## Proteome of human induced pluripotent stem cells and derived cortical organoids kept in two maturation media [1-224 of 3145]

An induced pluripotent stem cell line reprogrammed from human peripheral blood cells was profiled while undifferentiated and after it had been differentiated into cortical brain organoids. The organoids formed spontaneously from confluent stem cell cultures and were then matured in suspension. At 10 weeks they spent a further two weeks in either IDMA medium or BrainPhys, a neuronal medium designed to resemble the brain's extracellular environment and support synaptic activity.

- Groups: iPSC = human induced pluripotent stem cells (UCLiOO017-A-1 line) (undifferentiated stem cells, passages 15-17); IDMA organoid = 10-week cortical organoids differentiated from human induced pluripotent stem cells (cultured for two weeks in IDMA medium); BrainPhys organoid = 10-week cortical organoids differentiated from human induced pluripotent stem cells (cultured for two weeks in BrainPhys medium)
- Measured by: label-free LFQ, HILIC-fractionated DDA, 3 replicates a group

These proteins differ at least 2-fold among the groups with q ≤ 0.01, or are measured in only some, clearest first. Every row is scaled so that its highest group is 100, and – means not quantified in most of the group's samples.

| symbol | name | iPSC | IDMA organoid | BrainPhys organoid |
| --- | --- | --- | --- | --- |
| NCAM1 | Neural cell adhesion molecule 1 | <1 | 100 | 72 |
| INA | Alpha-internexin | <1 | 88 | 100 |
| KBTBD11 | Kelch repeat and BTB domain-containing protein 11 | <1 | 81 | 100 |
| GDAP1L1 | Ganglioside-induced differentiation-associated protein 1-like 1 | <1 | 71 | 100 |
| EPB41L1 | Band 4.1-like protein 1 | <1 | 100 | 65 |
| MTCL3 | Microtubule cross-linking factor 3 | <1 | 100 | 69 |
| RTN1 | Reticulon-1 | <1 | 100 | 90 |
| SALL2 | Sal-like protein 2 | 100 | <1 | – |
| KRT8 | Keratin, type II cytoskeletal 8 | 100 | <1 | 1 |
| F11R | Junctional adhesion molecule A | 100 | – | <1 |
| TAGLN3 | Transgelin-3 | <1 | 100 | 70 |
| CNTN1 | Contactin-1 | <1 | 100 | 42 |
| MYO5A | Unconventional myosin-Va | <1 | 86 | 100 |
| POLR1G | DNA-directed RNA polymerase I subunit RPA34 | 100 | <1 | – |
| STX1B | Syntaxin-1B | <1 | 61 | 100 |
| MAP2 | Microtubule-associated protein 2 | <1 | 100 | 38 |
| ALDH5A1 | Succinate-semialdehyde dehydrogenase, mitochondrial | <1 | 100 | 39 |
| DPYSL5 | Dihydropyrimidinase-related protein 5 | <1 | 100 | 95 |
| LAMB1 | Laminin subunit beta-1 | 100 | – | <1 |
| FLNB | Filamin-B | 100 | <1 | <1 |
| PPFIA3 | Liprin-alpha-3 | 1 | 100 | 84 |
| ATAT1 | Alpha-tubulin N-acetyltransferase 1 | <1 | 100 | 44 |
| VCL | Vinculin | 100 | 1 | 2 |
| DMXL2 | DmX-like protein 2 | 1 | 78 | 100 |
| GALC | Galactocerebrosidase | <1 | 100 | 66 |
| MDN1 | Midasin | 100 | <1 | 1 |
| MAP7 | Ensconsin | 100 | <1 | – |
| ABHD6 | Monoacylglycerol lipase ABHD6 | <1 | 34 | 100 |
| TTC4 | Tetratricopeptide repeat protein 4 | 100 | <1 | – |
| DIDO1 | Death-inducer obliterator 1 | 100 | 3 | <1 |
| ANK2 | Ankyrin 2 | 1 | 100 | 71 |
| RIF1 | Telomere-associated protein RIF1 | 100 | <1 | – |
| TOP2A | DNA topoisomerase 2-alpha | 100 | <1 | <1 |
| CTNND2 | Catenin delta-2 | <1 | 100 | 33 |
| NASP | Nuclear autoantigenic sperm protein | 100 | 6 | <1 |
| GNAO1 | Guanine nucleotide-binding protein G(o) subunit alpha | 2 | 100 | 97 |
| CRIP2 | Cysteine-rich protein 2 | 2 | 100 | 56 |
| POLR1E | DNA-directed RNA polymerase I subunit RPA49 | 100 | 1 | – |
| FAM171A2 | Protein FAM171A2 | <1 | 100 | 28 |
| SEPTIN3 | Neuronal-specific septin-3 | 2 | 84 | 100 |
| ZC3H15 | Zinc finger CCCH domain-containing protein 15 | 100 | 9 | 2 |
| TPM1 | Tropomyosin 1 | 100 | 5 | 2 |
| ELAVL3 | ELAV-like protein 3 | <1 | 100 | 79 |
| UTP14A | U3 small nucleolar RNA-associated protein 14 homolog A | 100 | 1 | – |
| ATP1A3 | Sodium/potassium-transporting ATPase subunit alpha-3 | 2 | 83 | 100 |
| CEBPZ | CCAAT/enhancer-binding protein zeta | 100 | <1 | <1 |
| NNT | NAD(P) transhydrogenase, mitochondrial | 2 | 74 | 100 |
| KIF21B | Kinesin-like protein KIF21B | 2 | 100 | 65 |
| IGSF3 | Immunoglobulin superfamily member 3 | 1 | 100 | 84 |
| NCAPD2 | Condensin complex subunit 1 | 100 | 1 | 4 |
| DNAJC2 | DnaJ homolog subfamily C member 2 | 100 | 5 | <1 |
| CALD1 | Caldesmon | 100 | 1 | – |
| NRP2 | Neuropilin-2 | 1 | 100 | 62 |
| LRBA | Lipopolysaccharide-responsive and beige-like anchor protein | 100 | 3 | 1 |
| RBM28 | RNA-binding protein 28 | 100 | 1 | 2 |
| UTRN | Utrophin | 100 | 1 | – |
| TXLNG | Gamma-taxilin | 100 | 4 | 2 |
| SLC25A12 | Electrogenic aspartate/glutamate antiporter SLC25A12, mitochondrial | 2 | 67 | 100 |
| PDLIM5 | PDZ and LIM domain protein 5 | 100 | 2 | 3 |
| PPP1R9B | Neurabin-2 | 1 | 100 | 50 |
| CRAT | Carnitine O-acetyltransferase | 1 | 69 | 100 |
| PRKCA | Protein kinase C alpha type | 2 | 82 | 100 |
| PHF20L1 | PHD finger protein 20-like protein 1 | 2 | 100 | 64 |
| NIPSNAP3A | Protein NipSnap homolog 3A | 3 | 76 | 100 |
| NOP2 | 28S rRNA (cytosine(4447)-C(5))-methyltransferase | 100 | 5 | 2 |
| SMARCC1 | SWI/SNF complex subunit SMARCC1 | 100 | 7 | 3 |
| ATP8A1 | Phospholipid-transporting ATPase IA | 1 | 100 | 89 |
| TRIO | Triple functional domain protein | 3 | 88 | 100 |
| PDCD11 | Protein RRP5 homolog | 100 | 2 | 2 |
| NEFM | Neurofilament medium polypeptide | <1 | 77 | 100 |
| NAPB | Beta-soluble NSF attachment protein | <1 | 100 | 70 |
| DCLK1 | Serine/threonine-protein kinase DCLK1 | 2 | 100 | 76 |
| MACROH2A2 | Core histone macro-H2A.2 | 4 | 100 | 90 |
| BRSK1 | Serine/threonine-protein kinase BRSK1 | 2 | 72 | 100 |
| IQGAP1 | Ras GTPase-activating-like protein IQGAP1 | 100 | 4 | 4 |
| UBR5 | E3 ubiquitin-protein ligase UBR5 | 100 | 10 | 2 |
| CIT | Citron Rho-interacting kinase | 100 | 1 | – |
| MKI67 | Proliferation marker protein Ki-67 | 100 | – | <1 |
| MCM3 | DNA replication licensing factor MCM3 | 100 | 2 | 2 |
| EPM2AIP1 | EPM2A-interacting protein 1 | 2 | 91 | 100 |
| UTP20 | Small subunit processome component 20 homolog | 100 | <1 | 2 |
| EP300 | Histone acetyltransferase p300 | 100 | 2 | – |
| MCM4 | DNA replication licensing factor MCM4 | 100 | 3 | 2 |
| RASGRP2 | RAS guanyl-releasing protein 2 | 2 | 70 | 100 |
| EBNA1BP2 | Probable rRNA-processing protein EBP2 | 100 | 6 | 2 |
| ZC3H14 | Zinc finger CCCH domain-containing protein 14 | 100 | 24 | 2 |
| CACNA2D1 | Voltage-dependent calcium channel subunit alpha-2/delta-1 | 3 | 100 | 69 |
| SLC25A4 | ADP/ATP translocase 1 | 2 | 36 | 100 |
| CDK5 | Cyclin-dependent kinase 5 | 4 | 91 | 100 |
| LIG1 | DNA ligase 1 | 100 | 3 | 2 |
| CAMK2B | Calcium/calmodulin-dependent protein kinase type II subunit beta | 3 | 100 | 85 |
| CHRDL1 | Chordin-like protein 1 | 2 | 100 | 82 |
| NOC2L | Nucleolar complex protein 2 homolog | 100 | 4 | 3 |
| PRKAR2B | cAMP-dependent protein kinase type II-beta regulatory subunit | 2 | 100 | 37 |
| NGDN | Neuroguidin | 100 | 2 | <1 |
| DDX56 | Probable ATP-dependent RNA helicase DDX56 | 100 | 4 | 3 |
| HECTD4 | Probable E3 ubiquitin-protein ligase HECTD4 | 1 | 100 | 88 |
| STXBP1 | Syntaxin-binding protein 1 | 3 | 67 | 100 |
| SARM1 | NAD(+) hydrolase SARM1 | 2 | 56 | 100 |
| CAMKV | CaM kinase-like vesicle-associated protein | 4 | 100 | 65 |
| SYT1 | Synaptotagmin-1 | 3 | 38 | 100 |
| GPRIN1 | G protein-regulated inducer of neurite outgrowth 1 | 3 | 100 | 44 |
| YTHDC2 | 3'-5' RNA helicase YTHDC2 | 100 | 3 | 3 |
| FABP3 | Fatty acid-binding protein, heart | 3 | 100 | 28 |
| IGF2BP1 | Insulin-like growth factor 2 mRNA-binding protein 1 | 100 | 4 | 8 |
| RBM27 | RNA-binding protein 27 | 100 | 3 | 2 |
| AGAP1 | Arf-GAP with GTPase, ANK repeat and PH domain-containing protein 1 | 3 | 100 | 70 |
| SYN1 | Synapsin-1 | 4 | 94 | 100 |
| UBAP2 | Ubiquitin-associated protein 2 | 100 | 3 | – |
| PTGFRN | Prostaglandin F2 receptor negative regulator | 4 | 100 | 97 |
| CRMP1 | Dihydropyrimidinase-related protein 1 | 5 | 100 | 61 |
| BPTF | Nucleosome-remodeling factor subunit BPTF | 100 | 6 | 3 |
| NHERF1 | Na(+)/H(+) exchange regulatory cofactor NHE-RF1 | 100 | 6 | 2 |
| NCAPH | Condensin complex subunit 2 | 100 | 2 | 2 |
| SCAPER | S phase cyclin A-associated protein in the endoplasmic reticulum | – | 100 | 2 |
| ZNF462 | Zinc finger protein 462 | 100 | 10 | 3 |
| SPART | Spartin | 100 | 3 | – |
| LNPK | Endoplasmic reticulum junction formation protein lunapark | 2 | 100 | 92 |
| BMS1 | Ribosome biogenesis protein BMS1 homolog | 100 | 3 | 4 |
| GDI1 | Rab GDP dissociation inhibitor alpha | 4 | 100 | 76 |
| SDAD1 | Protein SDA1 homolog | 100 | 2 | – |
| PHF3 | PHD finger protein 3 | 100 | 3 | – |
| WDR37 | WD repeat-containing protein 37 | 3 | 100 | 92 |
| ZC3HAV1 | Zinc finger CCCH-type antiviral protein 1 | 100 | 3 | 5 |
| ASAH1 | Acid ceramidase | 5 | 57 | 100 |
| INTS6 | Integrator complex subunit 6 | 100 | 2 | – |
| VASP | Vasodilator-stimulated phosphoprotein | 100 | 2 | 4 |
| G3BP1 | Ras GTPase-activating protein-binding protein 1 | 100 | 7 | 4 |
| MNAT1 | CDK-activating kinase assembly factor MAT1 | 100 | 2 | – |
| GNL2 | Nucleolar GTP-binding protein 2 | 100 | 3 | 3 |
| GPSM1 | G-protein-signaling modulator 1 | 4 | 100 | 96 |
| AP3B2 | AP-3 complex subunit beta-2 | 3 | 100 | 100 |
| CAMK2D | calcium/calmodulin-dependent protein kinase | 4 | 100 | 86 |
| AFAP1 | Actin filament-associated protein 1 | 3 | 100 | 24 |
| PUS7 | Pseudouridylate synthase 7 homolog | 100 | 4 | 5 |
| FN3K | Fructosamine-3-kinase | 3 | 100 | 75 |
| FRMD4A | FERM domain-containing protein 4A | 3 | 100 | 68 |
| MAP1B | Microtubule-associated protein 1B | 5 | 100 | 30 |
| SLC25A11 | Mitochondrial 2-oxoglutarate/malate carrier protein | 5 | 69 | 100 |
| SNCA | Alpha-synuclein | 3 | 100 | 33 |
| ATL1 | Atlastin-1 | 6 | 79 | 100 |
| GNB2 | Guanine nucleotide-binding protein G(I)/G(S)/G(T) subunit beta-2 | 4 | 100 | 78 |
| MYO1E | Unconventional myosin-Ie | 100 | 1 | 2 |
| TRIM3 | Tripartite motif-containing protein 3 | 4 | 100 | 66 |
| PPM1E | Protein phosphatase 1E | 3 | 60 | 100 |
| ETHE1 | Persulfide dioxygenase ETHE1, mitochondrial | 3 | 14 | 100 |
| DIP2C | Disco interacting protein 2 homolog C | 2 | 96 | 100 |
| RRBP1 | Ribosome-binding protein 1 | 100 | 5 | 4 |
| SMC4 | Structural maintenance of chromosomes protein 4 | 100 | 5 | 3 |
| SOS1 | Son of sevenless homolog 1 | 4 | 87 | 100 |
| ACOX1 | Peroxisomal acyl-coenzyme A oxidase 1 | 3 | 66 | 100 |
| ARFIP1 | Arfaptin-1 | 100 | 6 | 4 |
| ASF1A | Histone chaperone ASF1A | 100 | 9 | 4 |
| EIF3G | Eukaryotic translation initiation factor 3 subunit G | 100 | 4 | 4 |
| SETD2 | Histone-lysine N-methyltransferase SETD2 | 100 | 3 | – |
| MT-CO3 | Cytochrome c oxidase subunit 3 | 4 | 13 | 100 |
| SAMD4B | Protein Smaug homolog 2 | 100 | 19 | 3 |
| RPLP2 | Large ribosomal subunit protein P2 | 100 | 17 | 6 |
| H1-0 | Histone H1.0 | 2 | 100 | 89 |
| UNC45A | Protein unc-45 homolog A | 100 | 4 | 5 |
| KPNA2 | Importin subunit alpha-1 | 100 | 5 | 3 |
| CORO1A | Coronin-1A | 6 | 100 | 72 |
| ESYT1 | Extended synaptotagmin-1 | 100 | 4 | 9 |
| NADK2 | NAD kinase 2, mitochondrial | 4 | 100 | 90 |
| EEF1A2 | Elongation factor 1-alpha 2 | <1 | 48 | 100 |
| DDX21 | Nucleolar RNA helicase 2 | 100 | 7 | 6 |
| ARHGAP17 | Rho GTPase-activating protein 17 | 100 | 3 | – |
| CHD8 | Chromodomain-helicase-DNA-binding protein 8 | 100 | 7 | 5 |
| SMARCA2 | SWI/SNF-related matrix-associated actin-dependent regulator of chromatin subfamily A member 2 | 2 | 100 | 21 |
| TCOF1 | Treacle protein | 100 | 17 | 2 |
| GNAQ | Guanine nucleotide-binding protein G(q) subunit alpha | 6 | 100 | 85 |
| SYN3 | Synapsin-3 | 3 | 64 | 100 |
| AACS | Acetoacetyl-CoA synthetase | 100 | 3 | 4 |
| SHTN1 | Shootin-1 | 6 | 100 | 79 |
| DNM3 | Dynamin-3 | 3 | 100 | 39 |
| DHX37 | Probable ATP-dependent RNA helicase DHX37 | 100 | – | 2 |
| PDXP | Chronophin | 6 | 100 | 49 |
| RAB33A | Ras-related protein Rab-33A | 4 | 92 | 100 |
| CARMIL1 | F-actin-uncapping protein LRRC16A | 100 | 10 | 4 |
| DHFR | Dihydrofolate reductase | 100 | 2 | – |
| TJP1 | Tight junction protein 1 | 100 | 14 | 4 |
| DNMT3A | DNA (cytosine-5)-methyltransferase 3A | 100 | 2 | 5 |
| RAPGEF2 | Rap guanine nucleotide exchange factor 2 | 4 | 100 | 36 |
| DPYSL4 | Dihydropyrimidinase-related protein 4 | 7 | 100 | 88 |
| GAP43 | Neuromodulin | 4 | 100 | 61 |
| NBEA | Neurobeachin | 7 | 66 | 100 |
| BIRC6 | Dual E2 ubiquitin-conjugating enzyme/E3 ubiquitin-protein ligase BIRC6 | 100 | 8 | 5 |
| PHC1 | Polyhomeotic-like protein 1 | 100 | 4 | – |
| PLEKHA5 | Pleckstrin homology domain-containing family A member 5 | 100 | 5 | 5 |
| CTH | Cystathionine gamma-lyase | 100 | 13 | 2 |
| SCRN1 | Secernin-1 | 5 | 91 | 100 |
| ATM | Serine-protein kinase ATM | 100 | 2 | – |
| DDX54 | ATP-dependent RNA helicase DDX54 | 100 | 3 | – |
| SLC1A5 | Neutral amino acid transporter B(0) | 100 | 2 | 6 |
| FDFT1 | Squalene synthase | 100 | 16 | 3 |
| KIFAP3 | Kinesin-associated protein 3 | 4 | 100 | 65 |
| SAFB2 | Scaffold attachment factor B2 | 100 | 12 | 4 |
| PREX1 | Phosphatidylinositol 3,4,5-trisphosphate-dependent Rac exchanger 1 protein | 5 | 65 | 100 |
| SERPINH1 | Serpin H1 | 100 | 7 | 9 |
| SV2A | Synaptic vesicle glycoprotein 2A | 5 | 58 | 100 |
| PTBP1 | Polypyrimidine tract-binding protein 1 | 100 | 10 | 4 |
| PARD6B | Partitioning defective 6 homolog beta | 100 | 3 | – |
| TTI1 | TELO2-interacting protein 1 homolog | 100 | 4 | 7 |
| RFC1 | Replication factor C subunit 1 | 100 | 4 | – |
| NOL6 | Nucleolar protein 6 | 100 | 4 | – |
| MPHOSPH10 | U3 small nucleolar ribonucleoprotein protein MPP10 | 100 | 3 | – |
| ANAPC1 | Anaphase-promoting complex subunit 1 | 100 | 3 | 4 |
| ATCAY | Caytaxin | 5 | 100 | 78 |
| BSCL2 | Seipin | 3 | 98 | 100 |
| CHD1 | Chromodomain-helicase-DNA-binding protein 1 | 100 | 6 | 4 |
| NOP14 | Nucleolar protein 14 | 100 | 5 | – |
| AGAP3 | Arf-GAP with GTPase, ANK repeat and PH domain-containing protein 3 | 5 | 100 | 60 |
| CDC123 | Translation initiation factor eIF2 assembly protein | 100 | 9 | 3 |
| GOLGB1 | Golgin subfamily B member 1 | 100 | 71 | 4 |
| NOLC1 | Nucleolar and coiled-body phosphoprotein 1 | 100 | 20 | 5 |
| POLD1 | DNA polymerase delta catalytic subunit | 100 | 5 | – |
| AGO3 | Protein argonaute-3 | 4 | 100 | 23 |
| MRE11 | Double-strand break repair protein MRE11 | 100 | 20 | 5 |
| PKN2 | Serine/threonine-protein kinase N2 | 100 | 5 | – |
| ATP1B1 | Sodium/potassium-transporting ATPase subunit beta-1 | 5 | 45 | 100 |
| LPP | Lipoma-preferred partner | 100 | 5 | 10 |
| OTUD4 | OTU domain-containing protein 4 | 100 | 4 | – |
| ATP2B4 | Plasma membrane calcium-transporting ATPase 4 | 4 | 98 | 100 |
| SDF4 | 45 kDa calcium-binding protein | 100 | 3 | – |

Neuronal and synaptic proteins such as NCAM1, alpha-internexin (INA), MAP2, syntaxin-1B and contactin-1 are barely measurable in the stem cells and reach their highest levels in the organoids. Keratin 8, junctional adhesion molecule A (F11R), laminin beta-1 and vinculin are highest in the stem cells, in keeping with their epithelial-like adherent growth. The organoids contain several neural cell types, so their profiles reflect a mixture rather than neurons alone. All samples derive from a single cell line, so the replicates are repeats from one individual rather than from separate donors.